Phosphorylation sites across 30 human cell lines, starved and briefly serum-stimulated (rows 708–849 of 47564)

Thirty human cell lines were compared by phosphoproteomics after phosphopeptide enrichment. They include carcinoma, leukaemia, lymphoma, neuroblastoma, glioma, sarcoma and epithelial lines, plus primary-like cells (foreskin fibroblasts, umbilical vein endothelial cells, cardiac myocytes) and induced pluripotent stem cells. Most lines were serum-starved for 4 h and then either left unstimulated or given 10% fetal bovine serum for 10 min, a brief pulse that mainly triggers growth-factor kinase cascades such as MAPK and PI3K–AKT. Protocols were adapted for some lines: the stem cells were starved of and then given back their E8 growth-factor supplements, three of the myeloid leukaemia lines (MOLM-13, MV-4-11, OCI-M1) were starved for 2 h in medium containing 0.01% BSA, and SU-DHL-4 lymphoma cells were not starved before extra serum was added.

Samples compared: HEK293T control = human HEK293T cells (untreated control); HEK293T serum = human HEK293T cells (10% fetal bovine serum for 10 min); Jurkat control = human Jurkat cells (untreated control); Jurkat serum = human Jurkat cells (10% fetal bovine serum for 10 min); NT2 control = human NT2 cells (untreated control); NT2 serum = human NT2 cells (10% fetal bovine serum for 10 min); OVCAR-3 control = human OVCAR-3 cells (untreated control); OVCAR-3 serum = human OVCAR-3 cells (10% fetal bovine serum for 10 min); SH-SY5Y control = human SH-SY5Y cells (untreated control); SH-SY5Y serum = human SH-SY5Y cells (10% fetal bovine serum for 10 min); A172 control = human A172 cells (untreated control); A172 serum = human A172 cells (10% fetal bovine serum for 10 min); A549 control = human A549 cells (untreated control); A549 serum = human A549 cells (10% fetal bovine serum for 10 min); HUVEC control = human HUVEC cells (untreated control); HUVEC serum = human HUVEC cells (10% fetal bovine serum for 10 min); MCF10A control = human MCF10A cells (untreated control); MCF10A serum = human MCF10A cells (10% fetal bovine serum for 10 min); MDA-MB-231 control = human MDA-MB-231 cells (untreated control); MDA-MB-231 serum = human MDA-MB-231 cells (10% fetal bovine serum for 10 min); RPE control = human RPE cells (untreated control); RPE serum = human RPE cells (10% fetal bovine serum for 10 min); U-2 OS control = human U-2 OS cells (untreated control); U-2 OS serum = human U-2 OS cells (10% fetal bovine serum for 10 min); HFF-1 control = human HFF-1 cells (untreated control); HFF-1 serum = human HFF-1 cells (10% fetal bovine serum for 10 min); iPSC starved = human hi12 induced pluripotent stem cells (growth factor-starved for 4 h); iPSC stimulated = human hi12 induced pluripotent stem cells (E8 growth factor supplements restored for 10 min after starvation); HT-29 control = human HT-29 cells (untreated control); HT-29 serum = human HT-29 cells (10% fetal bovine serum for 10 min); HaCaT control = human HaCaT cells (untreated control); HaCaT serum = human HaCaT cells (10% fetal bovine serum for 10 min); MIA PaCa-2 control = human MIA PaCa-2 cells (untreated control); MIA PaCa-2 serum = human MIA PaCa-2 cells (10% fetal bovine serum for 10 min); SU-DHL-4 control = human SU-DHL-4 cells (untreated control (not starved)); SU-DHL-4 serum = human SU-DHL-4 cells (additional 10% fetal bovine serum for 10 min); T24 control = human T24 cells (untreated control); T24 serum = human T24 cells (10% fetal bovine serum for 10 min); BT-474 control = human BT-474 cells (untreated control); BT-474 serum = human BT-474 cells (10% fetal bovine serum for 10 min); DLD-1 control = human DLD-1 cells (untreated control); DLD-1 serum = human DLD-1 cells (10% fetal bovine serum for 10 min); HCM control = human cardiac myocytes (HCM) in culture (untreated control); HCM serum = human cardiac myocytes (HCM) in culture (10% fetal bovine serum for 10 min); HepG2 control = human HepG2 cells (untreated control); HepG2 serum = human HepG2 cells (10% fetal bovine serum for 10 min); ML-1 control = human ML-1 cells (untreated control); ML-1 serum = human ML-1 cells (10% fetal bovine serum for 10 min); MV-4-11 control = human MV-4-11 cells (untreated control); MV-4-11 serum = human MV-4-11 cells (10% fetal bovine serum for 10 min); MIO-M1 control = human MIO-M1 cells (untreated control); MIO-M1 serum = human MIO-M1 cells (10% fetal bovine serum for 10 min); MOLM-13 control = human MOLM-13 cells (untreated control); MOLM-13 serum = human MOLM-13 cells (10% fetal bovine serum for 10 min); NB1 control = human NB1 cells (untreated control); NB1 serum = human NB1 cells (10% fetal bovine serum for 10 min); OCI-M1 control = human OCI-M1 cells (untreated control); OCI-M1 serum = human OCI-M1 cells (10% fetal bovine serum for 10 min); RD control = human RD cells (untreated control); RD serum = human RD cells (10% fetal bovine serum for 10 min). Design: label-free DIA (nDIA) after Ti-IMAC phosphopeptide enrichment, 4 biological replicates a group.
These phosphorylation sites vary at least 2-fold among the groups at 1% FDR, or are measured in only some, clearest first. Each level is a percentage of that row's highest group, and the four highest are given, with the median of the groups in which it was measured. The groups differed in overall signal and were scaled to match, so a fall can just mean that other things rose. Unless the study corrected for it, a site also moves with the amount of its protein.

Symbol,Site,Accession,Description,Levels
MYLK,S1776,Q15746,"Myosin light chain kinase, smooth muscle","HFF-1 control (100), MIO-M1 control (38), HFF-1 serum (32), RPE control (21), median of 30 (<1)"
IKBKG,S387,Q9Y6K9,NF-kappa-B essential modulator,"MV-4-11 serum (100), MV-4-11 control (99), MOLM-13 control (55), MIO-M1 control (53), median of 58 (6)"
MAP1A,S2182,P78559,Microtubule-associated protein 1A,"HFF-1 serum (100), A172 control (79), HFF-1 control (73), A172 serum (66), median of 50 (4)"
FOXO1,S470,Q12778,Forkhead box protein O1,"SU-DHL-4 control (100), SU-DHL-4 serum (97), HUVEC serum (40), HUVEC control (38), median of 44 (4)"
PCDHGC3,S780,Q9UN70,Protocadherin gamma-C3,"MIO-M1 control (100), HFF-1 control (87), HCM control (70), RPE control (68), median of 40 (11)"
FAM83B,S388,Q5T0W9,Protein FAM83B,"MCF10A control (100), MCF10A serum (99), HaCaT serum (84), HaCaT control (68), median of 24 (25)"
ZNF462,S350,Q96JM2,Zinc finger protein 462,"iPSC starved (100), iPSC stimulated (92), NT2 control (75), NT2 serum (62), median of 50 (18)"
HNRNPCL1,T25,O60812,Heterogeneous nuclear ribonucleoprotein C-like 1,"SU-DHL-4 control (100), SU-DHL-4 serum (72), MOLM-13 serum (63), MOLM-13 control (49), median of 24 (4)"
PCDH7,S1000,O60245,Protocadherin-7,"RD control (100), RD serum (91), RPE control (24), ML-1 control (18), median of 18 (5)"
VAT1,S18,Q99536,Synaptic vesicle membrane protein VAT-1 homolog,"Jurkat control (100), Jurkat serum (85), OVCAR-3 serum (54), OCI-M1 control (36), median of 46 (4)"
ZNF516,S482,Q92618,Zinc finger protein 516,"MV-4-11 serum (100), MV-4-11 control (99), MOLM-13 serum (55), MOLM-13 control (51), median of 50 (3)"
GAB2,S480,Q9UQC2,GRB2-associated-binding protein 2,"OCI-M1 serum (100), NB1 serum (91), OCI-M1 control (74), NB1 control (64), median of 40 (19)"
SCML2,S267,Q9UQR0,Sex comb on midleg-like protein 2,"NT2 control (100), Jurkat serum (90), HEK293T control (87), NT2 serum (76), median of 50 (22)"
RAPGEF2,S585,Q9Y4G8,Rap guanine nucleotide exchange factor 2,"HUVEC control (100), HFF-1 control (96), HUVEC serum (75), RPE control (60), median of 56 (15)"
CGN,S155,Q9P2M7,Cingulin,"HT-29 serum (100), HT-29 control (96), HaCaT control (64), iPSC starved (60), median of 46 (8)"
HDAC9,S22,Q9UKV0,Histone deacetylase 9,"MOLM-13 serum (100), MOLM-13 control (93), SU-DHL-4 serum (89), SU-DHL-4 control (80), median of 34 (7)"
HIC1,S313,Q14526,Hypermethylated in cancer 1 protein,"HFF-1 control (100), HCM control (72), RPE control (61), HFF-1 serum (52), median of 36 (12)"
IRS2,S365,Q9Y4H2,Insulin receptor substrate 2,"HFF-1 serum (100), HT-29 serum (86), ML-1 serum (76), RPE serum (70), median of 52 (17)"
SVIL,T852,O95425,Supervillin,"HCM serum (100), HCM control (94), RPE control (91), RPE serum (75), median of 56 (13)"
BYSL,S414,Q13895,Bystin,"MOLM-13 serum (100), MOLM-13 control (80), SU-DHL-4 control (53), SU-DHL-4 serum (50), median of 32 (3)"
VIM,S29,P08670,Vimentin,"HCM serum (100), HFF-1 control (80), HFF-1 serum (72), HCM control (53), median of 34 (15)"
CARMIL1,S1094,Q5VZK9,F-actin-uncapping protein LRRC16A,"HT-29 serum (100), MCF10A serum (94), HT-29 control (93), HCM serum (86), median of 54 (15)"
HIP1R,S1045,O75146,Huntingtin-interacting protein 1-related protein,"ML-1 serum (100), HUVEC serum (94), U-2 OS serum (58), HFF-1 serum (37), median of 54 (5)"
ARHGAP23,S351,Q9P227,Rho GTPase-activating protein 23,"HaCaT control (100), HaCaT serum (78), HT-29 control (74), HT-29 serum (70), median of 38 (5)"
ABI2,Y213,Q9NYB9,Abl interactor 2,"RD control (100), HCM control (77), RD serum (73), HCM serum (50), median of 32 (17)"
NOTCH2,S1804,Q04721,Neurogenic locus notch homolog protein 2,"HFF-1 serum (100), RPE serum (71), HFF-1 control (59), HCM control (58), median of 48 (11)"
EEF1A1,T261,P68104,Elongation factor 1-alpha 1,"MOLM-13 serum (100), MOLM-13 control (77), HCM control (55), ML-1 serum (40), median of 34 (2)"
ANK2,S2405,Q01484,Ankyrin-2,"NB1 serum (100), NB1 control (100), SH-SY5Y control (14), SH-SY5Y serum (12), median of 16 (<1)"
PRKCD,T218,Q05655,Protein kinase C delta type,"HCM control (100), MV-4-11 control (61), BT-474 control (56), MV-4-11 serum (53), median of 52 (5)"
AKAP13,S2563,Q12802,A-kinase anchor protein 13,"ML-1 serum (100), HCM serum (59), HFF-1 serum (54), MCF10A serum (47), median of 58 (7)"
DOCK10,S12,Q96BY6,Dedicator of cytokinesis protein 10,"HFF-1 serum (100), HFF-1 control (95), HCM control (79), HCM serum (70), median of 38 (18)"
EGFR,S1166,P00533,Epidermal growth factor receptor,"HaCaT control (100), HaCaT serum (96), MIA PaCa-2 control (41), A549 control (38), median of 50 (9)"
MEF2C,S222,Q06413,Myocyte-specific enhancer factor 2C,"SU-DHL-4 control (100), SU-DHL-4 serum (84), MOLM-13 serum (43), MV-4-11 serum (41), median of 40 (9)"
PSD3,S1011,Q9NYI0,PH and SEC7 domain-containing protein 3,"HCM serum (100), MIA PaCa-2 serum (54), MIA PaCa-2 control (45), HCM control (36), median of 46 (9)"
CEP170B,S655,Q9Y4F5,Centrosomal protein of 170 kDa protein B,"HFF-1 serum (100), MCF10A serum (67), RPE serum (55), HCM serum (55), median of 56 (24)"
PIF1,S27,Q9H611,ATP-dependent DNA helicase PIF1,"NT2 control (100), iPSC starved (100), iPSC stimulated (98), NT2 serum (81), median of 50 (2)"
C2CD4C,S273,Q8TF44,C2 calcium-dependent domain-containing protein 4C,"A172 control (100), A172 serum (42), MIA PaCa-2 control (40), U-2 OS control (33), median of 38 (2)"
AHNAK,S4908,Q09666,Neuroblast differentiation-associated protein AHNAK,"HFF-1 serum (100), HCM control (45), HCM serum (45), MIO-M1 serum (32), median of 50 (5)"
SH2B2,S141,O14492,SH2B adapter protein 2,"RD control (100), RD serum (90), ML-1 control (29), NB1 control (28), median of 36 (2)"
SELENOS,S140,Q9BQE4,Selenoprotein S,"HaCaT control (100), BT-474 control (78), BT-474 serum (73), HaCaT serum (73), median of 54 (14)"
SETD1B,S1298,Q9UPS6,Histone-lysine N-methyltransferase SETD1B,"BT-474 control (100), BT-474 serum (74), MV-4-11 serum (72), MV-4-11 control (69), median of 46 (11)"
TP53BP1,S366,Q12888,TP53-binding protein 1,"RPE serum (100), MCF10A serum (45), U-2 OS serum (43), RPE control (41), median of 54 (16)"
FILIP1L,S1013,Q4L180,Filamin A-interacting protein 1-like,"HUVEC control (100), HUVEC serum (73), A172 control (53), HepG2 control (48), median of 26 (11)"
PYGO2,S48,Q9BRQ0,Pygopus homolog 2,"U-2 OS serum (100), RPE serum (55), OVCAR-3 serum (54), MCF10A serum (50), median of 58 (9)"
TANC2,S1517,Q9HCD6,Protein TANC2,"ML-1 serum (100), MCF10A control (91), MDA-MB-231 serum (87), A549 serum (82), median of 54 (26)"
PHACTR2,T25,O75167,Phosphatase and actin regulator 2,"HUVEC control (100), HUVEC serum (82), HCM control (78), HFF-1 control (73), median of 60 (18)"
SLC2A1,S490,P11166,"Solute carrier family 2, facilitated glucose transporter member 1","iPSC stimulated (100), iPSC starved (73), RPE serum (69), RPE control (44), median of 50 (3)"
DOK1,S281,Q99704,Docking protein 1,"RD serum (100), MDA-MB-231 serum (78), MDA-MB-231 control (72), RD control (65), median of 44 (17)"
GON4L,S206,Q3T8J9,GON-4-like protein,"NT2 control (100), OVCAR-3 control (95), OVCAR-3 serum (91), SH-SY5Y control (74), median of 50 (8)"
DOK1,S269,Q99704,Docking protein 1,"HCM serum (100), RPE serum (74), HCM control (70), U-2 OS serum (39), median of 56 (10)"
DBNL,S269,Q9UJU6,Drebrin-like protein,"HCM serum (100), MIO-M1 serum (88), HCM control (84), HFF-1 serum (78), median of 60 (19)"
SOS1,S1178,Q07889,Son of sevenless homolog 1,"OCI-M1 serum (100), OCI-M1 control (81), HCM serum (42), HFF-1 serum (34), median of 60 (4)"
TERF2IP,S154,Q9NYB0,Telomeric repeat-binding factor 2-interacting protein 1,"SU-DHL-4 control (100), SU-DHL-4 serum (82), HaCaT control (64), Jurkat control (63), median of 58 (25)"
PPM1G,T122,O15355,Protein phosphatase 1G,"NT2 serum (100), NT2 control (52), A549 serum (8), A549 control (6), median of 44 (<1)"
TNS1,S1485,Q9HBL0,Tensin-1,"HFF-1 control (100), HFF-1 serum (82), RPE control (77), RPE serum (67), median of 50 (6)"
TNIK,S560,Q9UKE5,TRAF2 and NCK-interacting protein kinase,"iPSC stimulated (100), iPSC starved (71), RD serum (42), HCM serum (29), median of 44 (4)"
MTFR2,S291,Q6P444,Mitochondrial fission regulator 2,"MOLM-13 control (100), MOLM-13 serum (82), SU-DHL-4 control (82), SU-DHL-4 serum (63), median of 50 (16)"
PRKD1,S219,Q15139,Serine/threonine-protein kinase D1,"HFF-1 serum (100), HCM serum (44), RPE serum (37), MIO-M1 serum (29), median of 28 (5)"
LUZP1,S440,Q86V48,Leucine zipper protein 1,"HCM control (100), HT-29 control (64), MIO-M1 serum (50), ML-1 control (50), median of 48 (6)"
PDCD6IP,S730,Q8WUM4,Programmed cell death 6-interacting protein,"OVCAR-3 control (100), T24 control (99), MDA-MB-231 serum (80), OVCAR-3 serum (78), median of 48 (28)"
FMN2,S499,Q9NZ56,Formin-2,"HFF-1 control (100), HFF-1 serum (40), NB1 control (20), NB1 serum (16), median of 20 (3)"
TSEN54,S267,Q7Z6J9,tRNA-splicing endonuclease subunit Sen54,"OVCAR-3 control (100), Jurkat serum (89), Jurkat control (88), iPSC stimulated (81), median of 60 (17)"
FCHO1,S585,O14526,F-BAR domain only protein 1,"MV-4-11 control (100), MV-4-11 serum (99), SU-DHL-4 control (77), SU-DHL-4 serum (62), median of 40 (4)"
MAP1B,S91,P46821,Microtubule-associated protein 1B,"NB1 serum (100), NB1 control (93), MIO-M1 control (67), MIO-M1 serum (66), median of 36 (8)"
WDR43,S77,Q15061,WD repeat-containing protein 43,"HaCaT control (100), SU-DHL-4 control (89), SU-DHL-4 serum (73), MIA PaCa-2 serum (71), median of 58 (3)"
RTN1,S48,Q16799,Reticulon-1,"NB1 control (100), NB1 serum (74), RD serum (62), RD control (61), median of 28 (8)"
CYS1,S17,Q717R9,Cystin-1,"HFF-1 control (100), HFF-1 serum (89), MIO-M1 serum (72), MIO-M1 control (49), median of 22 (8)"
TMEM154,S155,Q6P9G4,Transmembrane protein 154,"MCF10A serum (100), MCF10A control (56), A172 serum (46), A172 control (30), median of 32 (5)"
SH2D3A,S147,Q9BRG2,SH2 domain-containing protein 3A,"MCF10A control (100), DLD-1 serum (88), DLD-1 control (88), MCF10A serum (77), median of 34 (4)"
ARHGAP23,S677,Q9P227,Rho GTPase-activating protein 23,"HFF-1 control (100), HFF-1 serum (90), HaCaT serum (85), HT-29 control (82), median of 48 (18)"
RPS11,S67,P62280,Small ribosomal subunit protein uS17,"MOLM-13 serum (100), MOLM-13 control (99), MV-4-11 serum (77), MV-4-11 control (69), median of 46 (5)"
MAP1A,S1797,P78559,Microtubule-associated protein 1A,"A172 control (100), A172 serum (86), HFF-1 control (63), HFF-1 serum (58), median of 46 (3)"
PKN1,S112,Q16512,Serine/threonine-protein kinase N1,"OCI-M1 serum (100), Jurkat control (92), Jurkat serum (89), MV-4-11 serum (88), median of 60 (12)"
RCN1,S80,Q15293,Reticulocalbin-1,"HCM control (100), HCM serum (68), HepG2 serum (22), HepG2 control (21), median of 38 (<1)"
B4GALT1,S74,P15291,"Beta-1,4-galactosyltransferase 1","MCF10A control (100), MCF10A serum (70), A549 control (52), A549 serum (51), median of 32 (22)"
EPB41L2,S715,O43491,Band 4.1-like protein 2,"HCM serum (100), HCM control (91), HFF-1 control (76), MDA-MB-231 control (72), median of 52 (46)"
SCARF2,S742,Q96GP6,Scavenger receptor class F member 2,"HFF-1 control (100), A172 control (62), A172 serum (59), MIO-M1 control (57), median of 44 (19)"
AHNAK,S5279,Q09666,Neuroblast differentiation-associated protein AHNAK,"RD control (100), RD serum (97), MIO-M1 serum (25), HFF-1 serum (23), median of 46 (7)"
PDLIM1,S130,O00151,PDZ and LIM domain protein 1,"HaCaT control (100), HaCaT serum (99), iPSC stimulated (40), T24 control (38), median of 56 (11)"
SHC1,Y427,P29353,SHC-transforming protein 1,"MCF10A serum (100), OVCAR-3 serum (26), MV-4-11 serum (25), MV-4-11 control (25), median of 56 (4)"
DOCK5,T1794,Q9H7D0,Dedicator of cytokinesis protein 5,"MCF10A serum (100), NB1 serum (76), HCM serum (74), A549 serum (66), median of 58 (2)"
NACA,S995,E9PAV3,"Nascent polypeptide-associated complex subunit alpha, muscle-specific form","RD control (100), RD serum (97), NB1 serum (20), NB1 control (18), median of 38 (<1)"
DPYSL2,S522,Q16555,Dihydropyrimidinase-related protein 2,"SH-SY5Y control (100), SH-SY5Y serum (63), iPSC starved (61), NT2 control (55), median of 52 (12)"
SCEL,S289,O95171,Sciellin,"HaCaT control (100), HaCaT serum (76), MCF10A control (70), MCF10A serum (50), median of 18 (5)"
JCAD,S1304,Q9P266,Junctional cadherin 5-associated protein,"HFF-1 serum (100), HUVEC serum (34), HFF-1 control (31), HUVEC control (30), median of 36 (3)"
TLN1,T190,Q9Y490,Talin-1,"RPE serum (100), HFF-1 control (77), RPE control (77), HFF-1 serum (74), median of 50 (4)"
SLITRK6,S652,Q9H5Y7,SLIT and NTRK-like protein 6,"SH-SY5Y serum (100), HT-29 control (98), HT-29 serum (93), SH-SY5Y control (83), median of 20 (3)"
REPS2,T479,Q8NFH8,RalBP1-associated Eps domain-containing protein 2,"HT-29 control (100), HT-29 serum (96), BT-474 serum (36), BT-474 control (34), median of 50 (3)"
ARPC1B,T80,O15143,Actin-related protein 2/3 complex subunit 1B,"MOLM-13 serum (100), MOLM-13 control (83), SU-DHL-4 control (60), SU-DHL-4 serum (35), median of 22 (8)"
SNTB1,S225,Q13884,Beta-1-syntrophin,"HepG2 serum (100), HCM serum (99), DLD-1 serum (65), HT-29 serum (57), median of 40 (8)"
FOXA1,S307,P55317,Hepatocyte nuclear factor 3-alpha,"BT-474 control (100), BT-474 serum (99), DLD-1 control (53), HT-29 control (49), median of 44 (2)"
JARID2,S455,Q92833,Protein Jumonji,"iPSC stimulated (100), iPSC starved (100), NT2 control (28), NT2 serum (24), median of 46 (1)"
MAP7,S219,Q14244,Ensconsin,"DLD-1 serum (100), DLD-1 control (100), BT-474 serum (99), HT-29 control (98), median of 32 (6)"
AHNAK,T4766,Q09666,Neuroblast differentiation-associated protein AHNAK,"A172 serum (100), HFF-1 serum (74), HUVEC serum (64), A172 control (55), median of 56 (4)"
CTU2,S435,Q2VPK5,Cytoplasmic tRNA 2-thiolation protein 2,"OCI-M1 control (100), OCI-M1 serum (62), HUVEC control (48), MIO-M1 control (35), median of 42 (7)"
RB1,S807,P06400,Retinoblastoma-associated protein,"Jurkat serum (100), Jurkat control (98), MOLM-13 control (78), MOLM-13 serum (77), median of 60 (13)"
CARMIL1,S968,Q5VZK9,F-actin-uncapping protein LRRC16A,"HFF-1 serum (100), RPE control (92), iPSC stimulated (87), iPSC starved (82), median of 56 (28)"
PTPN14,S642,Q15678,Tyrosine-protein phosphatase non-receptor type 14,"MIO-M1 serum (100), RPE serum (98), A172 serum (93), HUVEC control (86), median of 54 (28)"
PIEZO1,S1391,Q92508,Piezo-type mechanosensitive ion channel component 1,"HFF-1 serum (100), HCM serum (66), HFF-1 control (64), HCM control (44), median of 48 (7)"
ITGB4,S1069,P16144,Integrin beta-4,"MCF10A serum (100), MCF10A control (73), HUVEC serum (41), HUVEC control (37), median of 38 (6)"
DPYSL2,S542,Q16555,Dihydropyrimidinase-related protein 2,"HCM control (100), HCM serum (72), HFF-1 control (34), HFF-1 serum (24), median of 56 (3)"
ESYT2,S738,A0FGR8,Extended synaptotagmin-2,"MIO-M1 serum (100), HFF-1 serum (85), HCM serum (75), RPE serum (60), median of 50 (19)"
VIM,S72,P08670,Vimentin,"HFF-1 serum (100), HCM serum (71), MIO-M1 serum (40), RPE serum (34), median of 32 (4)"
WIPF2,S267,Q8TF74,WAS/WASL-interacting protein family member 2,"MCF10A control (100), HT-29 serum (97), ML-1 serum (92), MCF10A serum (87), median of 56 (35)"
DDX21,S89,Q9NR30,Nucleolar RNA helicase 2,"HEK293T control (100), MIA PaCa-2 control (62), MIA PaCa-2 serum (50), NT2 control (45), median of 60 (6)"
CCDC82,S131,Q8N4S0,Coiled-coil domain-containing protein 82,"T24 serum (100), SH-SY5Y control (71), SU-DHL-4 serum (62), HaCaT control (60), median of 54 (2)"
TJP2,S986,Q9UDY2,Tight junction protein 2,"HUVEC serum (100), HUVEC control (83), T24 control (78), HT-29 serum (77), median of 60 (18)"
STK4,T340,Q13043,Serine/threonine-protein kinase 4,"SU-DHL-4 control (100), SU-DHL-4 serum (73), T24 serum (6), T24 control (6), median of 42 (1)"
PAIP1,S77,Q9H074,Polyadenylate-binding protein-interacting protein 1,"SH-SY5Y control (100), BT-474 control (94), BT-474 serum (92), T24 control (89), median of 60 (34)"
PXN,Y118,P49023,Paxillin,"RPE serum (100), HUVEC serum (100), HFF-1 serum (94), HUVEC control (82), median of 52 (21)"
F11R,S284,Q9Y624,Junctional adhesion molecule A,"HUVEC serum (100), HepG2 serum (88), HUVEC control (80), ML-1 control (75), median of 52 (13)"
MARCKSL1,T85,P49006,MARCKS-related protein,"HT-29 serum (100), HT-29 control (98), SU-DHL-4 control (82), NT2 control (71), median of 60 (2)"
MTDH,S494,Q86UE4,Protein LYRIC,"HCM serum (100), HCM control (48), ML-1 serum (41), MIO-M1 serum (23), median of 38 (8)"
KIF21A,S1239,Q7Z4S6,Kinesin-like protein KIF21A,"SH-SY5Y control (100), SH-SY5Y serum (99), NB1 control (70), NB1 serum (66), median of 52 (13)"
RWDD2B,S275,P57060,RWD domain-containing protein 2B,"MCF10A control (100), ML-1 control (98), ML-1 serum (93), MCF10A serum (75), median of 32 (7)"
UNC5B,S471,Q8IZJ1,Netrin receptor UNC5B,"NB1 control (100), NB1 serum (44), SH-SY5Y serum (15), SH-SY5Y control (13), median of 26 (<1)"
C1orf198,S175,Q9H425,Uncharacterized protein C1orf198,"HFF-1 control (100), HCM control (64), HCM serum (44), HFF-1 serum (43), median of 60 (4)"
STARD13,S389,Q9Y3M8,StAR-related lipid transfer protein 13,"HFF-1 control (100), HFF-1 serum (64), HUVEC control (57), RPE control (56), median of 56 (11)"
RGS3,S917,P49796,Regulator of G-protein signaling 3,"SU-DHL-4 control (100), SU-DHL-4 serum (75), MCF10A control (73), MCF10A serum (56), median of 42 (11)"
IRF2BP2,S455,Q7Z5L9,Interferon regulatory factor 2-binding protein 2,"MV-4-11 control (100), MV-4-11 serum (63), MOLM-13 serum (42), MOLM-13 control (40), median of 52 (6)"
LAT2,S44,Q9GZY6,Linker for activation of T-cells family member 2,"MOLM-13 serum (100), MOLM-13 control (99), MV-4-11 control (56), MV-4-11 serum (53), median of 28 (4)"
SPTAN1,S1217,Q13813,"Spectrin alpha chain, non-erythrocytic 1","HCM control (100), HCM serum (98), HepG2 serum (70), HepG2 control (66), median of 60 (19)"
EXOSC9,S65,Q06265,Exosome complex component RRP45,"Jurkat control (100), OCI-M1 control (75), DLD-1 serum (71), Jurkat serum (63), median of 44 (22)"
TNKS1BP1,S1473,Q9C0C2,182 kDa tankyrase-1-binding protein,"MCF10A serum (100), RPE serum (85), HFF-1 serum (77), U-2 OS serum (55), median of 52 (17)"
MCM7,S500,P33993,DNA replication licensing factor MCM7,"MOLM-13 serum (100), MOLM-13 control (95), OCI-M1 control (74), OCI-M1 serum (64), median of 60 (12)"
ATN1,Y159,P54259,Atrophin-1,"RD control (100), HEK293T serum (87), HEK293T control (73), HCM control (34), median of 32 (7)"
EPB41L2,S550,O43491,Band 4.1-like protein 2,"HFF-1 control (100), SU-DHL-4 control (92), HFF-1 serum (88), SU-DHL-4 serum (71), median of 60 (24)"
RND3,S218,P61587,Rho-related GTP-binding protein RhoE,"HFF-1 serum (100), HCM serum (35), HFF-1 control (30), HUVEC control (29), median of 44 (3)"
AKAP12,S283,Q02952,A-kinase anchor protein 12,"HCM control (100), HCM serum (68), NB1 control (30), HFF-1 control (30), median of 42 (11)"
CREB3L2,S249,Q70SY1,Cyclic AMP-responsive element-binding protein 3-like protein 2,"MIO-M1 control (100), ML-1 control (58), BT-474 control (31), BT-474 serum (20), median of 40 (3)"
SYNC,S26,Q9H7C4,Syncoilin,"HFF-1 control (100), HFF-1 serum (78), RPE control (76), HCM serum (66), median of 24 (4)"
NAV1,S695,Q8NEY1,Neuron navigator 1,"HUVEC serum (100), RD serum (58), HUVEC control (43), NB1 control (41), median of 40 (8)"
ERCC6,T303,Q03468,DNA excision repair protein ERCC-6,"RPE serum (100), RPE control (55), HCM serum (24), BT-474 serum (22), median of 58 (3)"
SNTB1,S389,Q13884,Beta-1-syntrophin,"HepG2 control (100), HepG2 serum (98), HCM control (67), HCM serum (57), median of 56 (9)"
SEPTIN9,S203,Q9UHD8,Septin-9,"HFF-1 control (100), RPE control (77), HaCaT control (73), HT-29 control (64), median of 54 (16)"
EEPD1,S110,Q7L9B9,Endonuclease/exonuclease/phosphatase family domain-containing protein 1,"SU-DHL-4 control (100), SU-DHL-4 serum (89), HepG2 control (9), HT-29 serum (8), median of 36 (<1)"
KGD4,S90,P82909,Alpha-ketoglutarate dehydrogenase component 4,"MCF10A serum (100), MCF10A control (87), HepG2 serum (67), ML-1 serum (51), median of 52 (6)"
CDKN1A,S130,P38936,Cyclin-dependent kinase inhibitor 1,"HaCaT control (100), HaCaT serum (64), T24 serum (57), T24 control (41), median of 18 (<1)"
PRUNE2,S576,Q8WUY3,Protein prune homolog 2,"NB1 serum (100), NB1 control (96), HCM serum (82), RPE serum (81), median of 24 (29)"
AHNAK,S4386,Q09666,Neuroblast differentiation-associated protein AHNAK,"HFF-1 serum (100), HFF-1 control (95), MIO-M1 serum (72), MDA-MB-231 serum (61), median of 54 (11)"
OXSR1,T185,O95747,Serine/threonine-protein kinase OSR1,"MIO-M1 serum (100), MIO-M1 control (53), ML-1 serum (50), HaCaT serum (45), median of 54 (9)"
SRRM1,S452,Q8IYB3,Serine/arginine repetitive matrix protein 1,"SU-DHL-4 control (100), SU-DHL-4 serum (89), Jurkat control (38), NT2 control (36), median of 50 (2)"